Title: Serum bile acids across the first three years of life in children grouped by islet autoantibody status

Serum was sampled repeatedly between 3 and 36 months of age from children in a Finnish, Estonian and Russian birth cohort, all carrying HLA types that confer risk of type 1 diabetes. Children were grouped by what happened during follow-up: controls who stayed negative for islet autoantibodies, children who developed a single autoantibody, and children who developed several, who are at high risk of type 1 diabetes. Primary bile acids such as cholic and chenodeoxycholic acid are made from cholesterol in the liver and conjugated to glycine or taurine. Gut bacteria deconjugate and convert them into secondary bile acids, some of which return to the blood.

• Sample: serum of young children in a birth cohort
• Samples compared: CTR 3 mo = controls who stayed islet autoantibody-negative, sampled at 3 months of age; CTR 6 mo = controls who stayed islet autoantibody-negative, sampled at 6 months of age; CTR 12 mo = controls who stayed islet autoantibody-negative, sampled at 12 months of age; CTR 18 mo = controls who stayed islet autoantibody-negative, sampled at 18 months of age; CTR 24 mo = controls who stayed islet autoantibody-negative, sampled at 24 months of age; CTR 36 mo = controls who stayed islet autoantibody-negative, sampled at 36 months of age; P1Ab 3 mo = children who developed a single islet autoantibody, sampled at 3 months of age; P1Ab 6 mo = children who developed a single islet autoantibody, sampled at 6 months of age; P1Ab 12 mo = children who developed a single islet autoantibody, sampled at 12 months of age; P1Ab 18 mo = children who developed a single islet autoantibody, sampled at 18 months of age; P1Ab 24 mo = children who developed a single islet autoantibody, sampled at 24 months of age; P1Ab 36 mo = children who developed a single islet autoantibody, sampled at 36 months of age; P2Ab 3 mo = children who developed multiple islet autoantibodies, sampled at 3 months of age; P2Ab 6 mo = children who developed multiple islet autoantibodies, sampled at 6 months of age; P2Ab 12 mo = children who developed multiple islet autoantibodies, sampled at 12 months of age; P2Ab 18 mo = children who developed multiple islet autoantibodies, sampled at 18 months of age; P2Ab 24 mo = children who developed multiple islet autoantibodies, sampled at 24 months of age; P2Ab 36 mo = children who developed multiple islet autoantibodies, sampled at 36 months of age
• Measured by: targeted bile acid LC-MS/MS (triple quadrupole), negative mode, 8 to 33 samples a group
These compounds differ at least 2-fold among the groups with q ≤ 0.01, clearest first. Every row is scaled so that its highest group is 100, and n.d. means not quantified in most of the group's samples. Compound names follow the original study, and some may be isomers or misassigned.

metabolite	CTR 3 mo	CTR 6 mo	CTR 12 mo	CTR 18 mo	CTR 24 mo	CTR 36 mo	P1Ab 3 mo	P1Ab 6 mo	P1Ab 12 mo	P1Ab 18 mo	P1Ab 24 mo	P1Ab 36 mo	P2Ab 3 mo	P2Ab 6 mo	P2Ab 12 mo	P2Ab 18 mo	P2Ab 24 mo	P2Ab 36 mo
Hyocholic acid	100	22	10	7	6	6	64	23	9	6	8	6	51	12	8	9	9	6
Taurodeoxycholic acid	5	5	5	18	38	93	5	5	5	5	54	100	5	5	5	23	5	76
Tauro-muricholic acid	67	33	8	6	6	5	100	17	6	3	7	5	93	16	7	7	9	6
Glycoursodeoxycholic acid	8	8	53	80	61	87	5	5	54	76	100	42	9	3	16	61	94	83
Ursodeoxycholic acid	7	8	45	73	68	64	6	6	100	57	76	31	7	5	24	58	86	54
Taurohyocholic acid	92	58	19	19	18	13	100	44	16	11	19	15	87	36	17	17	26	19
Glycohyodeoxycholic acid	9	9	37	65	79	76	10	6	50	67	100	38	7	4	15	61	96	83
Glycolithocholic acid	27	26	28	34	49	100	28	26	28	29	36	53	27	27	27	31	30	86
Hyodeoxycholic acid	8	7	30	23	37	66	5	4	15	49	100	49	8	5	8	25	9	26
Taurochenodeoxycholic acid	100	52	13	15	10	14	100	26	17	15	19	15	63	19	21	17	15	5
Tauroursodeoxycholic acid	28	24	73	72	67	73	25	26	72	60	65	40	48	12	45	34	100	56
Taurohyodeoxycholic acid	28	23	71	70	67	71	23	23	72	57	61	39	45	12	45	33	100	50
Glycohyocholic acid	63	44	25	19	26	25	66	41	19	18	24	18	100	37	18	23	24	35
Taurocholic acid	91	54	21	26	17	16	100	23	22	18	32	20	59	25	25	23	23	17
Chenodeoxycholic acid	100	61	42	35	27	27	45	49	50	35	35	21	81	50	52	33	59	18

Age shapes the profile in all three groups. Taurocholic, taurochenodeoxycholic, tauro-muricholic and hyocholic acid are highest at 3 months and fall steeply afterwards, while the glycine conjugates glycoursodeoxycholic and glycohyodeoxycholic acid and the secondary bile acid conjugate taurodeoxycholic acid rise towards 24 to 36 months. This fits the infant preference for taurine conjugation and the maturation of diet and gut microbiota, but serum bile acids vary widely between children, so differences between single groups are uncertain.